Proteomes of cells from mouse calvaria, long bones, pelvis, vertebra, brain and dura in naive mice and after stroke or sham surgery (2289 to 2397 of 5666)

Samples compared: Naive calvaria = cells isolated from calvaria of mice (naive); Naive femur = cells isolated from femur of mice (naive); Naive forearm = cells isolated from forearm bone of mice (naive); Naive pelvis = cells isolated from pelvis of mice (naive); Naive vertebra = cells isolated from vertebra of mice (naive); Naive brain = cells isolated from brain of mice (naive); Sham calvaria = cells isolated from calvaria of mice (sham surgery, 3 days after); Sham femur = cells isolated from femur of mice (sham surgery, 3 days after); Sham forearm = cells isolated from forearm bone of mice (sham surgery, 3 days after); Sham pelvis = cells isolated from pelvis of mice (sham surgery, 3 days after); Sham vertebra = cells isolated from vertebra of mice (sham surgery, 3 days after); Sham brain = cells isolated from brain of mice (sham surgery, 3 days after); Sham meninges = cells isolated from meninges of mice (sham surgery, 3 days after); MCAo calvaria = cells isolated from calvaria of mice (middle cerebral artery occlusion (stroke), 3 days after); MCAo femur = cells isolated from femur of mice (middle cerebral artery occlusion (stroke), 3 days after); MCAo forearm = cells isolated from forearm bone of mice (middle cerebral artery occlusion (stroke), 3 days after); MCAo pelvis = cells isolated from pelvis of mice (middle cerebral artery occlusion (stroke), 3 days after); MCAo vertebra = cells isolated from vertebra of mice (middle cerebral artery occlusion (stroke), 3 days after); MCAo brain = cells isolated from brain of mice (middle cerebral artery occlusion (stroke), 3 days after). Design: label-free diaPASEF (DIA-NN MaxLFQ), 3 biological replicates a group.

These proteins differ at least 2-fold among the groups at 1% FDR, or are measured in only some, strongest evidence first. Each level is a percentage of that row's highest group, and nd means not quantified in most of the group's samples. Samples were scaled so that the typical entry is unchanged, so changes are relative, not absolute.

gene	protein	Naive calvaria	Naive femur	Naive forearm	Naive pelvis	Naive vertebra	Naive brain	Sham calvaria	Sham femur	Sham forearm	Sham pelvis	Sham vertebra	Sham brain	Sham meninges	MCAo calvaria	MCAo femur	MCAo forearm	MCAo pelvis	MCAo vertebra	MCAo brain
Nudc	Nuclear migration protein nudC	42	76	67	66	58	46	37	61	57	49	50	57	17	53	32	80	70	45	100
Anxa7	Annexin A7	41	36	38	38	63	74	52	39	37	46	83	71	72	56	29	55	49	64	100
Omd	Osteomodulin	63	nd	44	21	32	nd	100	15	nd	11	23	nd	81	53	16	13	16	37	nd
Pf4	Platelet factor 4	46	77	89	54	56	nd	77	69	100	62	76	nd	14	36	84	69	65	56	nd
Gars1	Glycine--tRNA ligase	62	72	73	68	68	71	68	78	74	59	67	74	24	100	69	83	80	72	71
Ethe1	Persulfide dioxygenase ETHE1, mitochondrial	58	55	59	57	77	29	67	76	88	100	93	25	31	59	39	61	76	61	49
Actbl2	Beta-actin-like protein 2	45	26	36	30	30	33	100	68	67	48	56	67	55	91	55	33	47	63	38
Fundc2	FUN14 domain-containing protein 2	33	28	32	34	100	55	nd	30	25	28	48	50	52	25	27	22	24	55	45
Dtymk	Thymidylate kinase	84	86	88	84	81	53	65	81	72	78	66	35	36	72	82	88	100	81	36
Mog	Myelin-oligodendrocyte glycoprotein	nd	nd	nd	nd	3	69	nd	nd	nd	nd	30	100	nd	nd	nd	nd	nd	8	74
Edf1	Endothelial differentiation-related factor 1	39	74	63	67	43	17	53	89	100	74	63	55	nd	nd	72	65	44	28	23
Dennd1a	DENN domain-containing protein 1A	nd	31	30	31	30	41	nd	26	29	31	36	50	nd	nd	100	12	27	nd	41
Tmem106b	Transmembrane protein 106B	nd	25	21	9	31	30	nd	26	35	30	33	100	nd	nd	nd	29	22	30	62
Cdkn2aip	CDKN2A-interacting protein	15	17	18	20	16	27	11	14	22	19	16	27	8	14	21	22	17	16	100
Dbt	Lipoamide acyltransferase component of branched-chain alpha-keto acid dehydrogenase complex, mitochondrial	33	35	39	34	84	72	41	33	32	46	89	100	87	36	46	41	40	90	87
Dpp7	Dipeptidyl peptidase 2	45	42	41	44	42	20	41	31	37	36	38	27	100	43	33	36	27	39	27
Ap3b2	AP-3 complex subunit beta-2	nd	10	nd	nd	nd	100	nd	nd	nd	nd	8	78	nd	nd	nd	nd	nd	nd	71
Cpne2	Copine-2	93	76	81	75	77	54	83	70	68	72	77	61	23	73	100	56	85	81	30
Gon4l	GON-4-like protein	59	nd	17	18	20	nd	100	16	20	23	19	24	nd	63	nd	17	18	23	15
Pfdn1	Prefoldin subunit 1	32	57	48	49	40	39	20	58	45	44	40	48	nd	27	44	48	47	33	100
Zc3h18	Zinc finger CCCH domain-containing protein 18	20	42	26	39	30	nd	nd	40	39	33	36	nd	100	19	23	63	33	28	nd
Copz1	Coatomer subunit zeta-1	100	78	88	88	79	37	60	99	79	88	65	24	43	59	34	77	56	44	29
Sbds	Ribosome maturation protein SBDS	100	81	85	78	67	53	74	83	85	76	53	26	56	90	88	70	80	68	31
Tgm2	Protein-glutamine gamma-glutamyltransferase 2	67	78	76	70	71	14	68	58	55	49	60	nd	100	70	39	60	55	68	15
Serhl	Serine hydrolase-like protein	nd	16	16	17	47	nd	48	29	30	34	47	nd	100	nd	nd	33	35	49	nd
Vtn	Vitronectin	33	10	15	21	28	21	57	21	19	26	29	21	100	48	16	15	24	44	13
Ralbp1	RalA-binding protein 1	nd	36	23	26	27	59	nd	25	19	23	27	100	nd	nd	29	37	33	nd	57
Met	Hepatocyte growth factor receptor	nd	47	49	66	54	65	nd	15	14	15	20	100	48	nd	35	33	49	nd	62
Ppp1r3f	Protein phosphatase 1 regulatory subunit 3F	nd	39	27	35	nd	100	nd	52	45	35	21	87	nd	nd	15	36	47	22	89
Ndufaf2	NADH dehydrogenase [ubiquinone] 1 alpha subcomplex assembly factor 2	nd	27	30	32	40	60	nd	36	25	38	35	100	nd	nd	44	30	29	36	87
Dmac2l	ATP synthase subunit s, mitochondrial	nd	22	21	nd	43	93	nd	nd	22	21	35	76	nd	nd	nd	nd	nd	26	100
Acsf3	Malonate--CoA ligase ACSF3, mitochondrial	34	9	19	22	31	28	nd	22	17	16	23	31	nd	100	nd	18	24	37	24
Zc3h13	Zinc finger CCCH domain-containing protein 13	44	58	56	46	45	nd	55	75	100	80	75	nd	66	64	71	62	68	59	16
Gorasp2	Golgi reassembly-stacking protein 2	54	50	52	58	50	18	100	66	66	61	79	81	55	84	69	76	82	55	52
Cyfip1	Cytoplasmic FMR1-interacting protein 1	47	30	30	26	33	100	44	22	23	23	30	70	57	38	33	28	31	31	61
Chil4	Chitinase-like protein 4	13	9	17	12	11	nd	90	19	83	70	100	nd	nd	nd	42	6	15	12	nd
Gys1	Glycogen [starch] synthase, muscle	46	41	41	41	66	28	43	58	55	52	65	26	nd	37	100	42	55	67	11
Pml	Protein PML	73	93	100	89	74	84	59	66	62	79	60	23	76	95	76	77	82	62	13
Ncam2	Neural cell adhesion molecule 2	6	nd	nd	nd	nd	72	nd	nd	nd	nd	8	100	nd	10	nd	nd	nd	10	99
Ggps1	Geranylgeranyl pyrophosphate synthase	26	26	21	nd	25	84	nd	28	26	26	24	62	nd	nd	46	19	27	24	100
Q6PIU9	Uncharacterized protein FLJ45252 homolog	67	12	12	15	11	14	100	15	16	15	12	nd	nd	63	11	11	13	15	10
Mark3	MAP/microtubule affinity-regulating kinase 3	34	26	30	41	38	100	nd	31	28	36	36	91	nd	nd	nd	22	27	27	52
Ppp1r18	Phostensin	60	97	81	85	78	nd	68	100	83	82	67	20	nd	100	86	77	64	65	20
Nsun5	28S rRNA (cytosine-C(5))-methyltransferase	18	12	16	15	21	nd	nd	14	10	13	14	nd	100	nd	27	9	12	10	nd
Dsp	Desmoplakin	41	nd	10	21	27	13	100	nd	nd	13	25	nd	nd	78	23	17	19	45	15
Dpy30	Protein dpy-30 homolog	28	100	93	74	43	23	25	66	44	34	36	26	17	31	32	55	44	25	28
Prkab1	5'-AMP-activated protein kinase subunit beta-1	48	62	42	50	40	21	50	68	76	74	65	25	nd	46	100	34	46	39	26
Ubxn7	UBX domain-containing protein 7	72	100	86	84	70	37	29	79	70	75	55	37	nd	69	86	58	61	50	35
Eif4h	Eukaryotic translation initiation factor 4H	27	42	45	41	28	29	31	58	49	44	44	100	nd	41	25	33	23	25	81
Exoc6b	Exocyst complex component 6B	nd	41	44	48	38	100	nd	44	55	43	39	89	nd	nd	nd	38	37	22	75
Dnajc11	DnaJ homolog subfamily C member 11	31	32	32	34	40	95	nd	32	31	26	38	100	34	87	43	32	32	47	70
Pfdn5	Prefoldin subunit 5	35	61	58	55	47	51	44	54	49	49	47	63	21	52	61	67	62	45	100
Tifa	TRAF-interacting protein with FHA domain-containing protein A	96	84	100	81	70	nd	nd	35	35	45	26	nd	nd	nd	60	41	39	33	nd
Srp9	Signal recognition particle 9 kDa protein	nd	24	26	20	25	nd	100	30	34	28	37	16	nd	31	nd	36	35	29	nd
Mylk	Myosin light chain kinase, smooth muscle	68	54	67	61	57	100	58	53	51	47	50	28	31	67	46	53	68	49	33
Nr3c1	Glucocorticoid receptor	55	100	83	92	67	32	59	94	67	100	47	29	nd	34	53	47	42	44	24
Sacm1l	Phosphatidylinositol-3-phosphatase SAC1	47	31	34	32	47	66	52	34	40	39	52	85	100	43	42	51	44	57	39
Hint2	Adenosine 5'-monophosphoramidase HINT2	26	26	23	24	53	66	nd	21	27	29	53	80	68	27	21	26	28	37	100
Fcrla	Fc receptor-like A	100	78	94	80	67	nd	22	19	25	24	19	nd	nd	23	84	25	33	22	nd
Eif2s3x/Eif2s3y	Eukaryotic translation initiation factor 2 subunit 3, X-linked	95	68	75	69	65	39	100	79	76	65	71	43	58	85	100	80	76	68	29
Skic3	Superkiller complex protein 3	72	46	46	76	47	56	100	47	31	36	36	43	nd	nd	51	45	41	56	14
Hmgn5	High mobility group nucleosome-binding domain-containing protein 5	28	50	45	43	33	nd	44	72	100	66	65	17	23	44	47	59	43	32	10
Anapc5	Anaphase-promoting complex subunit 5	42	19	20	21	79	92	nd	24	15	24	30	65	100	nd	54	30	25	50	53
Yars1	Tyrosine--tRNA ligase, cytoplasmic	51	70	59	63	55	78	51	70	60	55	50	86	31	45	57	75	71	59	100
Pcdhgc3	Protocadherin gamma C3	47	nd	nd	nd	nd	26	100	nd	nd	nd	nd	36	68	69	nd	14	16	33	51
Smim20	Small integral membrane protein 20	nd	33	46	32	68	100	nd	28	33	30	63	71	nd	nd	nd	22	22	44	58
Rpl10	Large ribosomal subunit protein uL16	100	51	44	51	59	38	74	65	54	46	74	46	61	55	40	58	55	77	21
Fam177a1	Protein FAM177A1	16	34	30	32	30	52	nd	27	23	33	27	83	nd	nd	31	31	29	30	100
Hsd17b8	(3R)-3-hydroxyacyl-CoA dehydrogenase	40	27	33	33	89	55	nd	25	33	47	71	47	100	nd	57	36	42	83	41
Dnah7a	Dynein, axonemal, heavy chain 7C	nd	18	nd	13	nd	nd	nd	34	27	22	nd	78	nd	nd	nd	19	nd	nd	100
Nat10	RNA cytidine acetyltransferase	45	45	49	44	47	34	nd	56	49	50	44	15	nd	53	100	56	62	51	nd
Agpat1	1-acyl-sn-glycerol-3-phosphate acyltransferase alpha	nd	nd	35	nd	43	100	nd	29	35	nd	33	85	nd	nd	nd	17	25	33	46
Sestd1	SEC14 domain and spectrin repeat-containing protein 1	100	nd	34	16	21	38	nd	nd	46	23	31	36	nd	nd	84	34	55	75	35
Stxbp5	Syntaxin-binding protein 5	29	35	34	38	29	100	26	36	40	40	28	67	nd	nd	50	35	36	44	71
Ppp5c	Serine/threonine-protein phosphatase 5	52	33	34	34	30	98	32	34	37	33	30	75	nd	51	49	39	44	39	100
Cmc1	COX assembly mitochondrial protein homolog	24	38	31	35	39	41	nd	38	32	41	30	60	nd	nd	26	29	21	24	100
Ankrd11	Ankyrin repeat domain-containing protein 11	nd	73	28	36	37	15	nd	8	10	nd	9	nd	nd	nd	100	6	8	18	nd
Dlgap4	Disks large-associated protein 4	53	32	32	29	33	68	34	33	35	29	28	100	17	22	21	23	30	25	76
Rpn1	Dolichyl-diphosphooligosaccharide--protein glycosyltransferase subunit 1	94	78	84	77	89	36	73	85	79	83	91	49	100	84	50	93	96	89	29
Acrbp	Acrosin-binding protein	32	70	69	57	49	67	37	50	52	51	36	88	nd	29	nd	48	48	31	100
Gucy1b1	Guanylate cyclase soluble subunit beta-1	nd	nd	nd	nd	10	100	nd	nd	nd	nd	10	64	nd	nd	nd	nd	nd	nd	72
Camp	Cathelicidin antimicrobial peptide	25	56	56	50	76	nd	14	100	80	81	63	nd	nd	17	28	32	36	22	nd
Rgs19	Regulator of G-protein signaling 19	69	72	73	69	70	26	45	100	74	81	79	35	nd	nd	62	76	70	73	31
Sptbn4	Spectrin beta chain	nd	nd	nd	nd	nd	67	nd	13	nd	nd	33	64	nd	100	nd	nd	nd	nd	89
Prdm10	PR domain zinc finger protein 10	nd	nd	8	nd	12	100	nd	nd	8	nd	6	27	nd	nd	16	nd	16	nd	38
Msh3	DNA mismatch repair protein Msh3	95	nd	21	15	27	nd	100	nd	14	nd	13	nd	nd	91	nd	22	nd	44	nd
Msantd4	Myb/SANT-like DNA-binding domain-containing protein 4	nd	nd	6	nd	nd	100	nd	17	11	6	17	nd	nd	nd	20	nd	nd	nd	32
Cops7a	COP9 signalosome complex subunit 7a	49	30	36	29	32	85	nd	30	22	31	34	62	nd	34	47	32	29	29	100
Hmces	Abasic site processing protein HMCES	nd	nd	nd	29	30	nd	nd	nd	nd	6	nd	nd	nd	100	26	8	17	18	nd
Aldh1a7	Aldehyde dehydrogenase, cytosolic 1	80	88	74	100	67	nd	nd	67	72	77	51	nd	nd	nd	95	62	60	40	nd
Naa25	N-alpha-acetyltransferase 25, NatB auxiliary subunit	100	32	54	35	36	51	41	42	48	36	35	27	nd	41	31	36	53	41	19
Bcr	Breakpoint cluster region protein	nd	12	11	nd	14	12	nd	19	100	49	62	13	nd	nd	nd	45	9	13	13
Dmrtc1b	DMRT-like family C1b	nd	72	nd	100	67	nd	nd	nd	64	42	33	nd	nd	nd	66	nd	26	nd	12
Rtl5	Retrotransposon Gag-like protein 5	34	28	27	37	100	nd	nd	26	18	24	45	nd	30	30	48	32	32	74	nd
Pgam5	Serine/threonine-protein phosphatase PGAM5, mitochondrial	33	29	25	35	45	74	38	38	32	43	43	100	nd	35	29	41	36	44	79
Dido1	Death-inducer obliterator 1	23	42	36	40	41	87	nd	44	46	37	41	72	100	nd	42	29	36	32	83
Irf3	Interferon regulatory factor 3	70	89	87	85	64	19	45	100	75	71	55	38	23	50	25	74	73	61	36
Rangap1	Ran GTPase-activating protein 1	63	91	94	88	74	31	55	88	80	74	70	39	45	63	100	95	99	74	46
Rps15	Small ribosomal subunit protein uS19	30	41	34	42	45	nd	34	100	75	57	62	27	nd	30	49	70	38	33	13
Fn3krp	Ketosamine-3-kinase	57	80	70	76	62	100	40	44	56	46	53	71	47	42	28	50	41	31	73
Plp2	Proteolipid protein 2	28	56	35	36	50	16	30	83	81	53	82	28	42	27	12	100	62	51	28
Zmpste24	CAAX prenyl protease 1 homolog	100	44	55	53	61	35	75	65	50	59	79	37	69	71	40	49	64	81	19
Eri3	ERI1 exoribonuclease 3	nd	nd	27	34	29	98	nd	34	24	34	30	95	nd	nd	51	34	39	52	100
Gpc4	Glypican-4	nd	22	17	nd	25	48	nd	28	28	18	20	100	64	nd	nd	nd	nd	33	66
Gltp	Glycolipid transfer protein	54	54	62	62	55	40	36	50	46	39	51	46	nd	59	100	62	72	66	89
Spag1	Sperm-associated antigen 1	29	46	33	39	27	50	nd	66	32	25	25	91	nd	32	16	52	37	32	100
Snta1	Alpha-1-syntrophin	nd	nd	nd	nd	61	100	nd	nd	nd	nd	55	64	nd	nd	18	nd	nd	75	95
Asxl2	Putative Polycomb group protein ASXL2	nd	44	35	43	23	nd	nd	34	25	39	22	nd	nd	nd	42	51	16	24	100
Gripap1	GRIP1-associated protein 1	29	38	32	33	29	52	25	35	34	32	26	73	nd	29	18	28	22	24	100